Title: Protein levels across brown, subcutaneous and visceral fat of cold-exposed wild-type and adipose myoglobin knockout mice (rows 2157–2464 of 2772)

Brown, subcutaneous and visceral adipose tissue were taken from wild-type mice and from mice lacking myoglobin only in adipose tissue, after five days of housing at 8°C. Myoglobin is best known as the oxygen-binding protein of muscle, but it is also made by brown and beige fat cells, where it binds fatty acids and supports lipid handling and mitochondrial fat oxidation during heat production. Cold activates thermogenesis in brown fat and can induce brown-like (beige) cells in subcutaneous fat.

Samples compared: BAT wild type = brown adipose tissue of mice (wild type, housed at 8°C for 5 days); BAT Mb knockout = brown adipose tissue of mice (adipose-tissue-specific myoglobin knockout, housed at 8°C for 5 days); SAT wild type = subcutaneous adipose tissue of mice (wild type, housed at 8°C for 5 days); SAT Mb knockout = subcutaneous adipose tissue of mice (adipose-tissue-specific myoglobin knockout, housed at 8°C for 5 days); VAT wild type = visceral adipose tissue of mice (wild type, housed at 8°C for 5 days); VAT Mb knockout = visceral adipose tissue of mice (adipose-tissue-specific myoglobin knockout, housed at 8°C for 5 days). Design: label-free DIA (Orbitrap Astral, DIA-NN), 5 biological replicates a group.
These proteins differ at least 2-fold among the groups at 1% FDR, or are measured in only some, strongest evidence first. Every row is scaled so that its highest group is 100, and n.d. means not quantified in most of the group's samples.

Gene	Name	BAT wild type	BAT Mb knockout	SAT wild type	SAT Mb knockout	VAT wild type	VAT Mb knockout
Wwc2	Protein WWC2	49	50	100	88	67	71
Ndufa4l2	NADH dehydrogenase [ubiquinone] 1 alpha subcomplex subunit 4-like 2	82	100	67	62	46	58
Mif	Macrophage migration inhibitory factor	86	100	54	49	51	39
Pdap1	28 kDa heat- and acid-stable phosphoprotein	90	100	46	47	56	52
Elmo1	Engulfment and cell motility protein 1	35	33	57	57	99	100
Plscr3	Phospholipid scramblase 3	44	36	100	80	71	65
Dock9	Dedicator of cytokinesis protein 9	47	49	100	87	71	82
Ppp1r1a	Protein phosphatase 1 regulatory subunit 1A	100	99	56	56	42	31
Galt	Galactose-1-phosphate uridylyltransferase	100	87	50	56	47	44
Ptms	Parathymosin	82	100	30	39	34	36
Dagla	Diacylglycerol lipase-alpha	100	65	41	33	34	40
Mfap4	Microfibril-associated glycoprotein 4	28	27	80	100	58	60
Q80WR5	UPF0688 protein C1orf174 homolog	96	100	49	46	63	56
Alg5	Dolichyl-phosphate beta-glucosyltransferase	51	50	82	81	80	100
Erg28	Ergosterol biosynthetic protein 28 homolog	33	39	100	84	72	90
Fabp5	Fatty acid-binding protein 5	51	49	100	95	87	98
Hp	Haptoglobin	17	34	43	64	70	100
Mfsd1	Lysosomal dipeptide transporter MFSD1	33	38	77	67	89	100
Ifit1	Antiviral innate immune response effector IFIT1	43	45	100	94	64	75
Naxd	ATP-dependent (S)-NAD(P)H-hydrate dehydratase	98	100	66	67	50	51
Hba	Hemoglobin subunit alpha	75	100	33	40	48	24
Wdfy3	WD repeat and FYVE domain-containing protein 3	52	49	90	98	87	100
Amz2	Archaemetzincin-2	48	44	94	96	100	89
Rps6ka1	Ribosomal protein S6 kinase alpha-1	48	55	100	93	98	99
Snx12	Sorting nexin-12	56	48	76	73	100	90
Cd1d1	Antigen-presenting glycoprotein CD1d1	51	39	81	75	100	98
Atox1	Copper transport protein ATOX1	78	100	35	40	47	30
Epb41l5	Band 4.1-like protein 5	100	90	61	48	49	44
Acyp2	Acylphosphatase-2	95	100	62	58	49	55
Ccm2	Cerebral cavernous malformations protein 2 homolog	45	46	100	99	85	83
Chtop	Chromatin target of PRMT1 protein	93	100	45	42	36	55
P2rx4	P2X purinoceptor 4	35	33	37	46	89	100
Gas6	Growth arrest-specific protein 6	38	44	72	75	100	93
Bcat2	Branched-chain-amino-acid aminotransferase, mitochondrial	100	83	45	43	41	43
Lancl1	Glutathione S-transferase LANCL1	62	50	100	93	78	80
Ccs	Copper chaperone for superoxide dismutase	89	100	63	64	44	53
P2rx7	P2X purinoceptor 7	43	34	68	98	85	100
Antkmt	Adenine nucleotide translocase lysine N-methyltransferase	98	100	75	52	44	49
Map1b	Microtubule-associated protein 1B	93	100	50	43	40	41
Rit1	GTP-binding protein Rit1	52	42	100	93	96	79
Ccdc186	Coiled-coil domain-containing protein 186	56	49	100	100	96	94
Usp48	Ubiquitin carboxyl-terminal hydrolase 48	50	42	93	75	93	100
Os9	Protein OS-9	46	41	60	86	100	96
Rel	Proto-oncogene c-Rel	44	46	64	77	100	100
Itpk1	Inositol-tetrakisphosphate 1-kinase	100	94	49	55	49	52
Cdc42bpa	Serine/threonine-protein kinase MRCK alpha	51	44	100	83	68	78
Slc2a1	Solute carrier family 2, facilitated glucose transporter member 1	50	38	77	100	22	32
Mrto4	mRNA turnover protein 4 homolog	100	86	51	49	41	50
Sepsecs	O-phosphoseryl-tRNA(Sec) selenium transferase	100	86	60	56	46	48
Echdc2	Enoyl-CoA hydratase domain-containing protein 2, mitochondrial	100	94	90	59	43	49
Wars1	Tryptophan--tRNA ligase, cytoplasmic	90	100	53	48	59	58
Wdr4	tRNA (guanine-N(7)-)-methyltransferase non-catalytic subunit WDR4	100	84	46	43	51	44
Inpp5k	Inositol polyphosphate 5-phosphatase K	41	45	100	79	89	69
Sgcb	Beta-sarcoglycan	48	44	100	92	68	71
Prmt9	Protein arginine N-methyltransferase 9	47	43	100	77	96	78
Sat2	Thialysine N-epsilon-acetyltransferase	43	45	100	96	72	78
Eif4e3	Eukaryotic translation initiation factor 4E type 3	91	100	58	49	45	44
Crtc3	CREB-regulated transcription coactivator 3	47	46	100	98	76	74
Msl1	Male-specific lethal 1 homolog	100	83	41	34	65	39
Cops7b	COP9 signalosome complex subunit 7b	100	83	31	41	50	45
Pla2g6	85/88 kDa calcium-independent phospholipase A2	44	55	86	84	100	92
Zbtb20	Zinc finger and BTB domain-containing protein 20	78	100	68	61	37	52
Pyhin1	Pyrin and HIN domain-containing protein 1	48	41	63	64	100	81
Gss	Glutathione synthetase	100	100	56	54	52	46
Pgam5	Serine/threonine-protein phosphatase PGAM5, mitochondrial	45	48	99	89	90	100
Gyg1	Glycogenin-1	89	100	51	48	48	44
Glud1	Glutamate dehydrogenase 1, mitochondrial	100	85	58	50	49	48
Pex14	Peroxisomal membrane protein PEX14	100	89	56	54	47	58
Eif3j1/Eif3j2	Eukaryotic translation initiation factor 3 subunit J-A	97	100	40	40	43	55
Atp2a2	Sarcoplasmic/endoplasmic reticulum calcium ATPase 2	100	95	58	49	48	48
Dstn	Destrin	50	47	88	83	100	76
Rps6kb2	Ribosomal protein S6 kinase beta-2	42	41	84	100	77	63
Ehbp1	EH domain-binding protein 1	46	47	100	81	83	91
Gypc	Glycophorin-C	100	97	22	19	28	19
Ppan	Suppressor of SWI4 1 homolog	97	100	45	50	43	55
Rrp1b	Ribosomal RNA processing protein 1 homolog B	82	100	39	42	54	56
Tinagl1	Tubulointerstitial nephritis antigen-like	100	69	46	37	40	36
Klhl42	Kelch-like protein 42	71	43	100	92	78	84
Atp5pf	ATP synthase peripheral stalk subunit F6, mitochondrial	100	85	38	43	43	34
Kcmf1	E3 ubiquitin-protein ligase KCMF1	89	100	47	50	44	56
Slc41a3	Solute carrier family 41 member 3	42	41	91	83	93	100
Cdk17	Cyclin-dependent kinase 17	100	100	48	50	61	52
Rbm3	RNA-binding protein 3	54	49	100	99	90	93
Hgsnat	Heparan-alpha-glucosaminide N-acetyltransferase	51	47	76	77	78	100
Tpm2	Tropomyosin beta chain	100	60	37	36	19	14
Mthfs	5-formyltetrahydrofolate cyclo-ligase	66	100	42	56	44	57
Sdcbp	Syntenin-1	98	100	48	54	65	68
Trim67	Tripartite motif-containing protein 67	50	53	84	100	36	53
Smyd2	N-lysine methyltransferase SMYD2	38	54	95	100	66	60
Trappc6b	Trafficking protein particle complex subunit 6B	49	50	100	82	83	96
Parp1	Poly [ADP-ribose] polymerase 1	100	93	45	52	71	68
Nat8l	N-acetylaspartate synthetase	100	85	93	75	33	29
Ntan1	Protein N-terminal asparagine amidohydrolase	48	58	96	92	80	100
Tpst1	Protein-tyrosine sulfotransferase 1	44	36	61	73	74	100
Rad23a	UV excision repair protein RAD23 homolog A	83	100	45	38	54	44
Selenon	Selenoprotein N	49	43	65	100	84	100
Mgst3	Glutathione S-transferase 3, mitochondrial	45	40	100	90	64	96
Copz2	Coatomer subunit zeta-2	50	62	85	88	95	100
Rps5	Small ribosomal subunit protein uS7	100	97	58	56	50	62
Tcea1	Transcription elongation factor A protein 1	100	92	49	46	70	65
Tspan9	Tetraspanin-9	100	94	46	53	47	48
Cbx5	Chromobox protein homolog 5	100	97	35	35	47	37
Chmp3	Charged multivesicular body protein 3	61	50	100	83	89	88
Gosr1	Golgi SNAP receptor complex member 1	87	100	61	61	47	56
H2-Ab1	H-2 class II histocompatibility antigen, A beta chain	46	42	45	66	100	86
Syn1	Synapsin-1	100	82	63	50	37	34
Clns1a	Methylosome subunit pICln	82	100	47	53	57	38
Pdlim7	PDZ and LIM domain protein 7	44	40	100	84	65	66
Gaa	Lysosomal alpha-glucosidase	100	91	45	56	51	49
Cygb	Cytoglobin	44	43	74	87	77	100
Unc119	Protein unc-119 homolog A	43	48	87	100	84	85
Gusb	Beta-glucuronidase	44	47	37	38	100	88
Ube2q1	Ubiquitin-conjugating enzyme E2 Q1	56	43	78	81	88	100
Sbno1	Protein strawberry notch homolog 1	85	100	57	47	55	54
Manf	Mesencephalic astrocyte-derived neurotrophic factor	100	77	51	44	69	78
Qtrt1	Queuine tRNA-ribosyltransferase catalytic subunit 1	98	100	44	49	50	51
Ppm1g	Protein phosphatase 1G	97	100	56	61	57	49
Pnp	Purine nucleoside phosphorylase	100	91	50	48	54	54
Lamp1	Lysosome-associated membrane glycoprotein 1	100	98	44	45	60	65
Kank3	KN motif and ankyrin repeat domain-containing protein 3	99	100	66	59	60	49
Sptlc1	Serine palmitoyltransferase 1	50	56	93	93	95	100
P4ha1	Prolyl 4-hydroxylase subunit alpha-1	100	95	44	56	72	84
Rab31	Ras-related protein Rab-31	40	44	81	86	100	82
Mt1	Metallothionein-1	25	26	21	24	80	100
Nme2	Nucleoside diphosphate kinase B	100	99	49	57	46	47
Nt5c2	Cytosolic purine 5'-nucleotidase	100	90	42	47	46	54
Chrac1	Chromatin accessibility complex protein 1	100	82	47	35	50	53
Arrb2	Beta-arrestin-2	36	36	36	47	84	100
Ccdc9b	Coiled-coil domain-containing protein 9B	39	38	51	67	100	96
Avl9	Late secretory pathway protein AVL9 homolog	45	46	95	100	76	82
Creg1	Protein CREG1	100	89	32	43	54	35
Rbm5	RNA-binding protein 5	100	88	48	45	55	51
Mettl26	Methyltransferase-like 26	47	48	100	86	62	57
Efhd2	EF-hand domain-containing protein D2	40	37	49	47	100	77
Pm20d1	N-fatty-acyl-amino acid synthase/hydrolase PM20D1	97	100	45	61	56	57
Pex11a	Peroxisomal membrane protein 11A	100	93	60	56	44	45
Bcap29	B-cell receptor-associated protein 29	100	91	64	56	46	53
Tdrd3	Tudor domain-containing protein 3	94	100	46	56	57	61
Cyp51a1	Lanosterol 14-alpha demethylase	39	39	61	100	52	83
Fip1l1	Pre-mRNA 3'-end-processing factor FIP1	100	100	56	49	63	63
H1-0	Histone H1.0	100	83	52	48	42	51
Pld4	5'-3' exonuclease PLD4	50	44	100	79	92	80
Itga1	Integrin alpha-1	95	100	82	64	51	45
Hspb8	Heat shock protein beta-8	93	100	43	53	64	34
Plp2	Proteolipid protein 2	38	41	100	87	73	69
Tgfb1i1	Transforming growth factor beta-1-induced transcript 1 protein	46	53	100	87	69	66
Apex1	DNA repair nuclease/redox regulator APEX1	94	100	49	64	61	63
Dyrk1b	Dual specificity tyrosine-phosphorylation-regulated kinase 1B	57	41	91	97	69	100
Trarg1	Trafficking regulator of GLUT4 1	38	47	100	81	82	62
Tmem254	Transmembrane protein 254	28	32	100	85	61	61
Ireb2	Iron-responsive element-binding protein 2	100	84	52	51	37	46
Cavin2	Caveolae-associated protein 2	55	49	100	94	87	76
Naa10	N-alpha-acetyltransferase 10	98	100	48	55	51	58
Fundc1	FUN14 domain-containing protein 1	86	100	38	38	36	55
Vav2	Guanine nucleotide exchange factor VAV2	40	57	93	100	95	94
Cfp	Properdin	45	37	66	74	100	96
Man2a1	Alpha-mannosidase 2	51	48	76	73	100	98
Hgd	Homogentisate 1,2-dioxygenase	26	28	83	100	80	54
Filip1	Filamin-A-interacting protein 1	100	96	51	54	40	43
Fmo1	Flavin-containing monooxygenase 1	100	98	70	66	48	44
Eif2b1	Translation initiation factor eIF2B subunit alpha	100	88	59	54	48	58
Hif1an	Hypoxia-inducible factor 1-alpha inhibitor	100	94	53	48	66	51
R3hcc1l	Coiled-coil domain-containing protein R3HCC1L	40	41	98	86	93	100
Rlig1	RNA ligase 1	100	92	42	39	58	53
Slc28a2	Sodium/nucleoside cotransporter 2	100	90	59	51	46	48
Ubxn4	UBX domain-containing protein 4	90	100	49	57	54	48
Actbl2	Beta-actin-like protein 2	48	38	72	64	90	100
Mitf	Microphthalmia-associated transcription factor	51	41	87	72	100	99
Derpc	Decreased expression in renal and prostate cancer protein	42	39	100	99	73	63
Amy1	Alpha-amylase 1	45	50	100	96	63	65
Sarnp	SAP domain-containing ribonucleoprotein	100	91	64	48	78	61
Lsm8	U6 snRNA-associated Sm-like protein LSm8	95	100	48	51	57	54
Rcsd1	CapZ-interacting protein	95	100	49	52	52	38
Itga5	Integrin alpha-5	47	42	71	73	89	100
Arap1	Arf-GAP with Rho-GAP domain, ANK repeat and PH domain-containing protein 1	42	40	58	70	100	92
Arl8b	ADP-ribosylation factor-like protein 8B	99	100	50	61	57	65
Dus2	tRNA-dihydrouridine(20) synthase [NAD(P)+]-like	100	93	60	50	60	56
H2az1/H2az2	Histone H2A.Z	100	89	34	36	43	37
Cdk16	Cyclin-dependent kinase 16	63	48	99	98	100	92
Hdac2	Histone deacetylase 2	100	89	43	53	54	66
Bad	Bcl2-associated agonist of cell death	42	53	100	92	91	99
Acox1	Peroxisomal acyl-coenzyme A oxidase 1	71	100	69	53	43	43
Smoc2	SPARC-related modular calcium-binding protein 2	42	30	54	63	65	100
Cyp2d11	Cytochrome P450 2D11	81	100	38	29	42	29
Pgpep1	Pyroglutamyl-peptidase 1	92	100	53	60	54	36
Gstm5	Glutathione S-transferase Mu 5	47	49	95	82	100	88
Limch1	LIM and calponin homology domains-containing protein 1	45	46	100	83	65	57
Acat2	Acetyl-CoA acetyltransferase, cytosolic	100	84	58	55	43	50
Ly6c1	Lymphocyte antigen 6C1	100	87	45	39	32	31
Trappc4	Trafficking protein particle complex subunit 4	60	49	100	75	88	87
Hexb	Beta-hexosaminidase subunit beta	41	40	69	67	95	100
P01811	Ig heavy chain V region UPC10	24	37	50	100	95	64
Lgals12	Galectin-12	100	100	87	74	49	46
Pla1a	Phospholipase A1 member A	42	44	80	69	85	100
Hbb-b1	Hemoglobin subunit beta-1	70	100	38	39	49	26
Unc93b1	Protein unc-93 homolog B1	43	49	60	84	100	96
Slc39a11	Zinc transporter ZIP11	51	49	100	96	100	95
Isg15	Ubiquitin-like protein ISG15	74	100	48	61	48	34
Dpysl5	Dihydropyrimidinase-related protein 5	93	35	89	100	31	36
Scarf1	Scavenger receptor class F member 1	100	99	48	52	43	53
Hcfc2	Host cell factor 2	53	40	100	92	83	84
Rcan1	Calcipressin-1	88	100	79	47	47	49
Slc7a8	Large neutral amino acids transporter small subunit 2	93	100	38	37	68	73
Cacna2d1	Voltage-dependent calcium channel subunit alpha-2/delta-1	49	37	100	89	61	61
Cenpv	Centromere protein V	97	72	100	51	46	38
Adcy4	Adenylate cyclase type 4	86	100	56	47	55	43
Atp6v1f	V-type proton ATPase subunit F	99	100	35	52	59	45
Tead1	Transcriptional enhancer factor TEF-1	40	55	81	64	67	100
Tle5	TLE family member 5	38	49	97	100	73	83
Nceh1	Neutral cholesterol ester hydrolase 1	47	44	24	36	100	87
Hdac5	Histone deacetylase 5	47	54	97	100	86	84
Thoc7	THO complex subunit 7 homolog	79	100	52	43	61	61
Spcs3	Signal peptidase complex subunit 3	36	33	54	54	93	100
Gsdmd	Gasdermin-D	47	46	54	69	100	88
Lpar1	Lysophosphatidic acid receptor 1	41	28	48	100	74	84
Bpnt1	3'(2'),5'-bisphosphate nucleotidase 1	99	100	66	57	50	47
Ccdc88a	Girdin	50	55	71	67	100	92
H2-Eb1	H-2 class II histocompatibility antigen, I-A beta chain	41	45	52	48	100	87
Amy2a5	Pancreatic alpha-amylase 2a5	40	38	83	100	61	58
Tecr	Very-long-chain enoyl-CoA reductase	49	54	83	100	78	89
Xylt2	Xylosyltransferase 2	62	35	96	99	100	87
Sec14l4	SEC14-like protein 4	100	87	30	33	37	28
Tent4b	Terminal nucleotidyltransferase 4B	97	100	40	57	48	38
Galns	N-acetylgalactosamine-6-sulfatase	40	42	47	69	85	100
Fyb1	FYN-binding protein 1	48	32	28	39	100	73
Atxn3	Ataxin-3	47	53	83	100	85	88
Ostc	Oligosaccharyltransferase complex subunit OSTC	43	36	63	74	54	100
Osbpl8	Oxysterol-binding protein-related protein 8	49	51	62	71	93	100
Ushbp1	Harmonin-binding protein USHBP1	89	100	71	64	56	48
Q9D7E4	UPF0449 protein C19orf25 homolog	100	86	45	33	64	47
Scarb1	Scavenger receptor class B member 1	47	49	95	100	77	93
Lmbrd1	Lysosomal cobalamin transport escort protein LMBD1	100	78	28	27	31	34
Rpl28	Large ribosomal subunit protein eL28	89	100	41	48	48	64
Aplp2	Amyloid beta precursor like protein 2	46	43	100	73	83	65
Bin1	Myc box-dependent-interacting protein 1	51	43	84	97	100	89
Ift25	Intraflagellar transport protein 25 homolog	80	100	41	40	47	45
Sap30bp	SAP30-binding protein	99	100	44	46	49	35
Isyna1	Inositol-3-phosphate synthase 1	94	100	45	57	88	79
Uimc1	BRCA1-A complex subunit RAP80	94	100	43	48	53	55
Commd2	COMM domain-containing protein 2	49	51	95	100	85	89
Cdk13	Cyclin-dependent kinase 13	80	100	50	43	44	46
Arhgef25	Rho guanine nucleotide exchange factor 25	43	55	86	92	91	100
Atp2a3	Sarcoplasmic/endoplasmic reticulum calcium ATPase 3	30	28	100	60	67	45
Pfn2	Profilin-2	64	49	90	97	99	100
Cetn3	Centrin-3	86	100	23	34	43	42
Bin2	Bridging integrator 2	33	43	44	37	100	89
Nme3	Nucleoside diphosphate kinase 3	100	84	65	52	54	46
Zranb2	Zinc finger Ran-binding domain-containing protein 2	100	95	57	50	55	67
Ubqln1	Ubiquilin-1	66	100	23	32	70	31
Emc6	ER membrane protein complex subunit 6	91	100	63	58	49	65
Rhog	Rho-related GTP-binding protein RhoG	56	49	89	89	100	96
Myh10	Myosin-10	36	34	90	100	66	79
Dad1	Dolichyl-diphosphooligosaccharide--protein glycosyltransferase subunit DAD1	54	50	100	87	95	93
Cdan1	Codanin-1	44	44	85	76	100	77
Atp1b3	Sodium/potassium-transporting ATPase subunit beta-3	100	84	55	49	55	58
Stmn1	Stathmin	100	88	44	55	86	86
Snrpe	Small nuclear ribonucleoprotein E	100	88	39	44	41	45
Nol3	Nucleolar protein 3	53	100	35	35	33	45
Asl	Argininosuccinate lyase	45	42	100	80	78	72
Mgme1	Mitochondrial genome maintenance exonuclease 1	83	100	49	53	53	43
Rras2	Ras-related protein R-Ras2	49	56	100	93	87	84
Rida	2-iminobutanoate/2-iminopropanoate deaminase	40	36	77	72	100	75
Mocs2	Molybdopterin synthase catalytic subunit	100	88	40	48	36	35
Entpd5	Ectonucleoside triphosphate diphosphohydrolase 5	47	50	91	100	46	61
Tspan13	Tetraspanin-13	91	100	50	72	35	48
H2bc18	Histone H2B type 2-B	97	100	53	40	59	51
Lsp1	Lymphocyte-specific protein 1	51	51	41	54	100	72
Cnp	2',3'-cyclic-nucleotide 3'-phosphodiesterase	72	30	100	93	45	42
Snx33	Sorting nexin-33	51	46	87	85	80	100
Rabif	Guanine nucleotide exchange factor MSS4	88	100	49	57	54	49
Dmd	Dystrophin	50	48	100	86	67	71
Dusp28	Dual specificity phosphatase 28	100	92	84	70	45	50
Gas7	Growth arrest-specific protein 7	44	43	52	61	92	100
Smap2	Stromal membrane-associated protein 2	46	46	69	78	97	100
Lpcat2	Lysophosphatidylcholine acyltransferase 2	47	42	65	70	86	100
Trappc9	Trafficking protein particle complex subunit 9	57	50	100	81	76	82
Pgrmc1	Membrane-associated progesterone receptor component 1	87	100	42	51	63	49
Ap1s1	AP-1 complex subunit sigma-1A	97	100	50	54	48	49
Tspo	Translocator protein	90	100	35	39	40	40
Shb	SH2 domain-containing adapter protein B	100	100	58	53	49	52
Fes	Tyrosine-protein kinase Fes/Fps	39	40	56	70	100	94
Gnl3	Guanine nucleotide-binding protein-like 3	100	94	38	58	49	57
Plekho2	Pleckstrin homology domain-containing family O member 2	42	37	54	57	100	79
Rps11	Small ribosomal subunit protein uS17	100	90	53	49	47	62
Zhx1	Zinc fingers and homeoboxes protein 1	62	28	100	100	68	78
Eif3k	Eukaryotic translation initiation factor 3 subunit K	77	100	47	62	54	54
Csnk2a2	Casein kinase II subunit alpha'	100	98	40	38	59	63
Cldn5	Claudin-5	48	43	100	75	77	84
Apmap	Adipocyte plasma membrane-associated protein	100	83	65	61	44	44
Flt1	Vascular endothelial growth factor receptor 1	100	90	45	56	60	58
Smad2	Mothers against decapentaplegic homolog 2	45	55	84	81	84	100
Nfrkb	Nuclear factor related to kappa-B-binding protein	39	55	88	85	89	100
Edrf1	Erythroid differentiation-related factor 1	82	100	41	49	57	46
Dcun1d2	DCN1-like protein 2	100	91	61	47	60	66
Serpind1	Heparin cofactor 2	54	49	85	89	80	100
Atp6v1g1	V-type proton ATPase subunit G 1	87	100	36	40	50	66
Atp6v0c	V-type proton ATPase 16 kDa proteolipid subunit c	52	100	41	57	28	32
Slc35b2	Adenosine 3'-phospho 5'-phosphosulfate transporter 1	49	52	64	84	73	100
Them6	Protein THEM6	47	52	100	84	71	76
Nucb2	Nucleobindin-2	37	39	53	79	100	67
Hebp1	Heme-binding protein 1	25	34	59	58	100	61
Tmem50b	Transmembrane protein 50B	97	100	49	58	39	56
Galnt7	N-acetylgalactosaminyltransferase 7	51	45	26	38	100	92
Grn	Progranulin	36	34	40	45	86	100
Atp5pd	ATP synthase peripheral stalk subunit d, mitochondrial	99	100	61	57	48	58
Glyr1	Cytokine-like nuclear factor N-PAC	91	100	47	52	51	59
Slc5a3	Sodium/myo-inositol cotransporter	44	62	93	100	49	69
Dynlt3	Dynein light chain Tctex-type 3	92	100	62	49	47	37